Protein levels in Bacillus subtilis NCIB 3610 pellicle biofilms from 8 to 32 hours of growth [1-215 of 861]

Bacillus subtilis NCIB 3610, an undomesticated strain that forms robust biofilms, was grown as a pellicle, a floating biofilm at the air–liquid interface, and harvested every four hours from 8 to 32 hours. Whole pellicles were lysed and their proteins measured, giving a view of how the proteome shifts as the community develops from early growth into a mature biofilm. The pellicle holds cells in different states, including matrix producers and cells entering stationary phase, so levels reflect the mixed population.

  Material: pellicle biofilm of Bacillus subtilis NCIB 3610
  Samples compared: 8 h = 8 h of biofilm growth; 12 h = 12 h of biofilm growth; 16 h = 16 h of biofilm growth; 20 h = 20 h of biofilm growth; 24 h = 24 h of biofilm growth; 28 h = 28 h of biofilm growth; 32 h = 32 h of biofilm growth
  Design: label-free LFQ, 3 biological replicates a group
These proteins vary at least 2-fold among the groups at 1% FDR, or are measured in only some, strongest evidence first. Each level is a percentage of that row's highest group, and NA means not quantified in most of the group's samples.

Gene name,Protein,8 h,12 h,16 h,20 h,24 h,28 h,32 h
ntdA,3-oxo-glucose-6-phosphate:glutamate aminotransferase,<1,<1,5,26,62,76,100
yciB,"Putative L,D-transpeptidase YciB",1,65,100,76,69,58,41
ntdB,Kanosamine-6-phosphate phosphatase,<1,<1,5,22,68,68,100
thiD,Hydroxymethylpyrimidine/phosphomethylpyrimidine kinase,2,1,4,29,38,100,96
asnH,Asparagine synthetase [glutamine-hydrolyzing] 2,1,22,72,71,68,79,100
xylA,Xylose isomerase,2,2,5,39,58,100,62
sdpR,Transcriptional repressor SdpR,1,2,33,80,67,100,94
yxbA,Uncharacterized protein YxbA,2,6,41,64,79,100,90
ydhK,Uncharacterized protein YdhK,100,12,4,3,4,<1,3
yurO,Uncharacterized ABC transporter extracellular-binding protein YurO,<1,<1,12,48,89,75,100
lytF,Peptidoglycan endopeptidase LytF,100,42,20,<1,2,4,2
pchR,HTH-type transcriptional regulator PchR,<1,3,59,83,75,92,100
tagC,Putative major teichoic acid biosynthesis protein C,1,NA,5,31,51,100,85
yobO,Putative phage-related protein YobO,4,16,37,45,56,73,100
glcD,Glycolate oxidase subunit GlcD,2,4,25,48,82,96,100
thiG,Thiazole synthase,4,3,8,32,50,100,95
rpmE,Large ribosomal subunit protein bL31,100,26,7,5,3,6,6
yxbB,Uncharacterized protein YxbB,4,12,46,67,72,100,84
ntdC,Glucose-6-phosphate 3-dehydrogenase,<1,<1,6,31,59,77,100
tenI,Thiazole tautomerase,<1,1,2,9,100,28,51
zur,Zinc-specific metallo-regulatory protein,100,39,4,2,2,2,<1
ycgJ,Uncharacterized methyltransferase YcgJ,<1,8,71,100,87,13,24
yxnB,Uncharacterized protein YxnB,1,28,63,51,54,80,100
acoA,"Acetoin:2,6-dichlorophenolindophenol oxidoreductase subunit alpha",3,NA,<1,10,21,63,100
tenA,Aminopyrimidine aminohydrolase,5,5,13,42,74,99,100
lytB,Amidase enhancer,100,20,9,2,4,2,4
pstS,Phosphate-binding protein PstS,3,1,8,17,26,45,100
yrpD,Uncharacterized protein YrpD,<1,6,9,40,100,45,44
estA,Lipase EstA,1,42,19,29,61,100,79
frlD,Fructosamine kinase FrlD,4,2,15,55,97,73,100
comEB,ComE operon protein 2,100,81,21,2,4,2,NA
bpr,Bacillopeptidase F,4,31,34,29,50,70,100
thiO,Glycine oxidase,3,NA,8,47,65,97,100
ykoF,Putative HMP/thiamine-binding protein YkoF,5,5,12,38,51,100,79
znuA,High-affinity zinc uptake system protein ZnuA,1,36,63,88,100,83,83
lytD,Beta-N-acetylglucosaminidase,100,29,3,NA,NA,2,NA
pstB1,Phosphate import ATP-binding protein PstB 1,7,1,5,17,27,50,100
tuaF,Teichuronic acid biosynthesis protein TuaF,1,1,5,10,11,38,100
yjgC,Probable oxidoreductase YjgC,100,14,1,1,2,4,3
yxbC,Uncharacterized protein YxbC,6,19,63,66,74,88,100
epr,Minor extracellular protease Epr,100,4,2,NA,NA,NA,NA
pstB2,Phosphate import ATP-binding protein PstB 2,8,1,9,21,28,60,100
xylB,Xylulose kinase,5,5,9,51,64,100,88
dhaS,Putative aldehyde dehydrogenase DhaS,9,25,78,94,100,87,95
alsS,Acetolactate synthase,2,12,71,100,99,31,49
tuaC,Putative teichuronic acid biosynthesis glycosyltransferase TuaC,NA,<1,3,9,15,34,100
yncM,Uncharacterized protein YncM,NA,2,6,64,100,24,78
srfAC,Surfactin synthase subunit 3,78,100,23,10,8,11,10
ycbJ,Uncharacterized protein YcbJ,10,30,58,92,97,92,100
gamP,PTS system glucosamine-specific EIICBA component,100,53,28,14,13,10,13
dhbA,"2,3-dihydro-2,3-dihydroxybenzoate dehydrogenase",8,61,91,97,100,70,72
yvyC,Uncharacterized protein YvyC,100,15,12,8,7,NA,3
frlB,Fructosamine deglycase FrlB,4,3,19,63,100,63,91
copA,Copper-exporting P-type ATPase,100,7,6,3,4,4,4
thiC,Phosphomethylpyrimidine synthase,4,4,12,53,61,100,88
ycdG,"Probable oligo-1,6-glucosidase 2",100,NA,NA,NA,2,<1,NA
tuaD,UDP-glucose 6-dehydrogenase TuaD,2,2,12,31,40,84,100
catD,Putative oxidoreductase CatD,25,100,43,16,13,12,10
skfC,Sporulation-killing factor biosynthesis protein SkfC,6,13,36,37,53,91,100
yerD,Glutamate synthase large subunit-like protein YerD,100,10,5,1,2,2,4
dhbE,"2,3-dihydroxybenzoate-AMP ligase",10,83,100,90,80,62,54
ybfG,Uncharacterized protein YbfG,6,6,5,13,24,100,80
xkdM,Phage-like element PBSX protein XkdM,6,8,2,7,14,100,87
alsD,Alpha-acetolactate decarboxylase,5,22,87,100,89,39,42
rpmE2,Large ribosomal subunit protein bL31B,3,34,55,90,100,97,75
srfAA,Surfactin synthase subunit 1,92,100,18,12,11,13,12
sufU,Zinc-dependent sulfurtransferase SufU,100,73,20,18,15,9,13
yddJ,Uncharacterized protein YddJ,11,17,50,87,95,85,100
hag,Flagellin,100,33,9,3,6,5,6
racX,Broad specificity amino-acid racemase RacX,12,26,66,90,100,60,87
yyaE,Probable oxidoreductase YyaE,100,53,5,NA,NA,NA,NA
ycbU,Uncharacterized aminotransferase YcbU,13,24,56,67,74,91,100
licB,Lichenan-specific phosphotransferase enzyme IIB component,17,4,12,40,66,59,100
dnaG,DNA primase,100,54,19,7,1,12,13
pyrK,"Dihydroorotate dehydrogenase B (NAD(+)), electron transfer subunit",100,66,22,14,9,9,9
cadA,"Cadmium, zinc and cobalt-transporting ATPase",100,15,7,9,7,4,5
qdoI,"Quercetin 2,3-dioxygenase",3,4,11,29,45,64,100
mcpC,Methyl-accepting chemotaxis protein McpC,100,25,23,14,14,10,12
kduI,4-deoxy-L-threo-5-hexosulose-uronate ketol-isomerase,15,33,66,83,92,97,100
yxkC,Uncharacterized protein YxkC,100,33,45,30,23,13,9
dhbF,Dimodular nonribosomal peptide synthase,10,81,100,82,79,52,51
yvyF,Uncharacterized protein YvyF,100,19,18,5,7,3,8
dhbB,Isochorismatase,13,79,100,100,94,64,57
acoB,"Acetoin:2,6-dichlorophenolindophenol oxidoreductase subunit beta",9,2,3,13,25,74,100
lcfA,Long-chain-fatty-acid--CoA ligase,8,8,22,28,40,55,100
xkdG,Putative prophage capsid protein XkdG,NA,4,NA,7,9,100,94
bslA,Biofilm-surface layer protein A,4,35,11,13,27,73,100
amiN,Amicoumacin kinase,15,34,54,72,87,85,100
srfAB,Surfactin synthase subunit 2,86,100,36,17,16,15,15
gamA,Glucosamine-6-phosphate deaminase 2,100,46,31,27,23,19,14
kduD,2-dehydro-3-deoxy-D-gluconate 5-dehydrogenase,14,29,56,77,100,77,95
xynC,Glucuronoxylanase XynC,2,3,5,45,100,10,55
yfmG,Uncharacterized protein YfmG,3,18,27,38,53,100,83
bacA,Prephenate decarboxylase,14,100,10,7,7,8,7
flhP,Flagellar hook-basal body complex protein FlhP,100,28,15,5,19,NA,4
yoaJ,Expansin-YoaJ,NA,1,6,48,100,13,97
ywzC,UPF0741 protein YwzC,100,12,NA,6,6,6,10
yfkK,UPF0435 protein YfkK,72,7,3,44,100,69,75
cutJ,Copper transport protein CutJ,15,12,23,31,47,82,100
yoaH,Putative methyl-accepting chemotaxis protein YoaH,100,21,19,11,9,4,NA
catE,"Catechol-2,3-dioxygenase",24,100,53,34,25,21,16
yflT,General stress protein 17M,100,2,2,4,7,6,9
dinB,Protein DinB,14,18,24,38,41,100,97
hmoA,Heme-degrading monooxygenase HmoA,15,36,71,84,95,100,90
floA,Flotillin-like protein FloA,18,25,50,75,86,88,100
pbpE,Penicillin-binding protein 4*,18,25,58,78,93,80,100
rapF,Regulatory protein RapF,100,90,16,10,10,10,20
xynB,Beta-xylosidase,6,11,22,75,91,100,98
fer,Ferredoxin,100,15,4,5,4,14,15
ybbK,Uncharacterized protein YbbK,100,34,NA,NA,4,NA,NA
ybbA,Uncharacterized protein YbbA,16,74,100,75,70,64,58
yorB,SPbeta prophage-derived uncharacterized protein YorB,4,6,4,9,11,65,100
ydaF,Putative ribosomal N-acetyltransferase YdaF,19,28,66,83,94,93,100
ydzF,Uncharacterized HTH-type transcriptional regulator YdzF,4,7,22,64,81,100,98
ntdR,NTD biosynthesis operon regulator NtdR,19,47,84,95,100,99,95
srfAD,Surfactin synthase thioesterase subunit,100,80,25,15,17,19,19
udk,Uridine kinase,100,61,30,23,20,16,15
ycgT,Ferredoxin--NADP reductase 1,12,50,94,100,99,64,75
ydeQ,Uncharacterized NAD(P)H oxidoreductase YdeQ,21,100,59,28,23,18,17
yokD,SPbeta prophage-derived aminoglycoside N(3')-acetyltransferase-like protein YokD,15,23,41,54,64,100,98
glxK,Glycerate kinase,15,25,44,67,90,100,88
motA,Motility protein A,100,31,29,18,19,16,10
abf2,Intracellular exo-alpha-L-arabinofuranosidase 2,8,4,18,64,43,55,100
ybfP,Uncharacterized HTH-type transcriptional regulator YbfP,7,10,32,47,55,90,100
ppsB,Plipastatin synthase subunit B,14,84,100,77,67,61,56
pksN,Polyketide synthase PksN,19,100,68,46,36,30,28
csbD,Stress response protein CsbD,100,2,NA,3,3,2,2
ybdZ,Uncharacterized protein YbdZ,8,55,88,100,68,59,65
rpsU,Small ribosomal subunit protein bS21,100,5,11,46,47,51,43
carA,Carbamoyl phosphate synthase arginine-specific small chain,100,51,29,21,20,21,16
yxbD,Uncharacterized protein YxbD,12,37,74,80,92,74,100
mtrA,Methylthioribose transporter,100,50,31,24,23,11,17
tuaH,Putative teichuronic acid biosynthesis glycosyltransferase TuaH,5,2,5,9,15,50,100
lrgA,Antiholin-like protein LrgA,NA,35,58,100,62,9,4
pksM,Polyketide synthase PksM,20,100,70,48,40,32,32
pksL,Polyketide synthase PksL,20,100,74,51,41,34,30
rapC,Regulatory protein RapC,100,78,28,23,22,17,20
fhuD,Iron(3+)-hydroxamate-binding protein FhuD,9,30,64,92,100,55,58
hemAT,Heme-based aerotactic transducer HemAT,100,37,34,20,19,15,13
cutI,Copper-binding protein CutI,12,14,19,27,47,98,100
pgdS,Gamma-DL-glutamyl hydrolase,100,8,6,3,5,3,4
yqgH,Probable ABC transporter permease protein YqgH,2,NA,NA,12,22,42,100
cotG,Spore coat protein G,NA,3,100,94,59,39,50
ycdF,Glucose 1-dehydrogenase 2,100,5,5,5,4,4,9
yvkC,Uncharacterized phosphotransferase YvkC,8,100,76,57,50,45,38
pksJ,Polyketide synthase PksJ,21,100,71,47,38,33,30
bacG,NADPH-dependent reductase BacG,22,29,65,82,93,100,92
cheD,Chemoreceptor glutamine deamidase CheD,100,21,23,7,6,7,NA
ppsD,Plipastatin synthase subunit D,14,93,100,73,55,54,50
rapH,Response regulator aspartate phosphatase H,12,49,80,65,69,100,87
cdd,Cytidine deaminase,100,83,46,23,18,11,19
ybfJ,Uncharacterized protein YbfJ,NA,7,45,76,80,79,100
pnbA,Para-nitrobenzyl esterase,20,47,73,82,85,90,100
yciC,Zinc chaperone YciC,4,27,74,91,90,100,94
fadH,"Probable 2,4-dienoyl-CoA reductase [(2E)-enoyl-CoA-producing]",13,15,21,34,41,44,100
dppA,D-aminopeptidase,12,18,47,62,78,83,100
yfmK,Uncharacterized N-acetyltransferase YfmK,17,32,69,91,98,100,88
ykoD,Putative HMP/thiamine import ATP-binding protein YkoD,9,9,11,69,100,77,63
feuA,Iron-uptake system-binding protein,15,44,68,88,100,72,64
katE,Catalase-2,100,10,8,8,10,9,16
ppsC,Plipastatin synthase subunit C,16,87,100,80,68,63,60
pcp,Pyrrolidone-carboxylate peptidase,18,24,40,68,91,83,100
sumT,Uroporphyrinogen-III C-methyltransferase,100,49,28,24,14,22,10
nfeD1,Membrane protein NfeD1b,14,17,35,59,76,70,100
ptsG,PTS system glucose-specific EIICBA component,14,10,11,13,27,43,100
mdtP,Multidrug transporter protein MdtP,44,89,100,40,26,19,10
dhbC,Isochorismate synthase DhbC,13,99,100,75,62,60,55
xkdK,Phage-like element PBSX protein XkdK,5,14,10,9,13,87,100
moaA,"GTP 3',8-cyclase",100,64,17,5,15,31,50
yoaB,Putative transporter YoaB,100,59,31,24,22,11,7
yclM,Aspartokinase 3,75,100,53,29,24,21,18
albE,Antilisterial bacteriocin subtilosin biosynthesis protein AlbE,28,6,20,25,63,100,90
motB,Motility protein B,100,30,27,17,14,5,7
ppsA,Plipastatin synthase subunit A,20,68,100,86,84,66,60
floT,Flotillin-like protein FloT,15,19,48,82,97,77,100
yokH,SPbeta prophage-derived uncharacterized protein YokH,11,30,65,88,100,90,90
ykuP,Probable flavodoxin 2,11,75,93,90,100,61,64
yflH,Uncharacterized protein YflH,100,NA,3,NA,NA,NA,NA
ydbD,Manganese catalase,100,6,6,10,8,4,11
yrhD,Uncharacterized protein YrhD,16,5,25,63,58,99,100
pksR,Polyketide synthase PksR,20,100,66,41,29,26,27
trpE,Anthranilate synthase component 1,100,62,31,23,17,21,18
yycN,Uncharacterized N-acetyltransferase YycN,17,22,49,71,81,82,100
gspA,General stress protein A,100,5,7,3,5,3,4
pksE,Polyketide biosynthesis protein PksE,25,100,85,60,55,39,42
ltaS1,Lipoteichoic acid synthase 1,77,100,44,21,19,4,10
ppsE,Plipastatin synthase subunit E,14,89,100,66,52,52,50
flgL,Flagellar hook-associated protein 3,100,36,18,9,14,9,9
mutM,Formamidopyrimidine-DNA glycosylase,100,82,34,13,22,25,20
ykuV,Thiol-disulfide oxidoreductase YkuV,25,24,60,72,74,100,92
yvaQ,Putative sensory transducer protein YvaQ,100,24,24,19,19,8,10
iolH,Protein IolH,100,53,25,21,18,26,27
znuC,High-affinity zinc uptake system ATP-binding protein ZnuC,15,30,64,84,81,81,100
pbpA,Penicillin-binding protein 2A,100,41,24,21,23,7,21
purF,Amidophosphoribosyltransferase,100,96,30,23,12,13,12
nhaX,Stress response protein NhaX,100,4,4,6,14,21,29
treA,Trehalose-6-phosphate hydrolase,100,5,NA,5,2,10,10
nusB,Transcription antitermination protein NusB,100,44,39,23,20,15,23
crh,HPr-like protein Crh,36,14,24,53,71,76,100
bsdC,Phenolic acid decarboxylase,9,11,69,100,99,49,95
ylmB,N-formyl-4-amino-5-aminomethyl-2-methylpyrimidine deformylase,15,21,29,45,52,95,100
copZ,Copper chaperone CopZ,100,6,8,18,29,22,28
cheV,Chemotaxis protein CheV,100,36,41,26,24,19,14
yhcG,Uncharacterized ABC transporter ATP-binding protein YhcG,89,100,66,34,11,NA,28
yvgL,Putative ABC transporter substrate-binding lipoprotein YvgL,17,67,79,95,100,85,82
mcpA,Methyl-accepting chemotaxis protein McpA,100,30,37,26,26,14,16
rpsN2,Small ribosomal subunit protein uS14A,11,17,40,81,88,80,100
carB,Carbamoyl phosphate synthase arginine-specific large chain,100,68,40,33,30,31,31
yqfB,Membrane protein YqfB,15,18,39,58,82,66,100
yxeB,Iron(3+)-hydroxamate-binding protein YxeB,18,67,92,100,98,63,54
albF,Putative zinc protease AlbF,23,8,6,14,47,100,75
bacF,Transaminase BacF,22,100,37,21,18,14,14
trhP2,tRNA hydroxylation protein P2,100,63,21,18,12,18,23
yqaC,Uncharacterized protein YqaC,15,19,43,50,64,83,100
trhP1,tRNA hydroxylation protein P1,100,42,7,8,6,12,14

The ntdABC enzymes, which make the antibiotic kanosamine, rise steeply and peak at the last time point. The thiamine-related enzymes ThiD, ThiG and TenA also climb to their highest levels at 28 or 32 hours, while TenI peaks at 20 hours. The cell-wall hydrolases LytF and LytB, the zinc regulator Zur and the zinc-containing ribosomal protein bL31 (rpmE) are highest at 8 hours, consistent with actively growing cells early on. AcoA, a subunit of the acetoin dehydrogenase complex that breaks down acetoin, is barely detected early and rises late.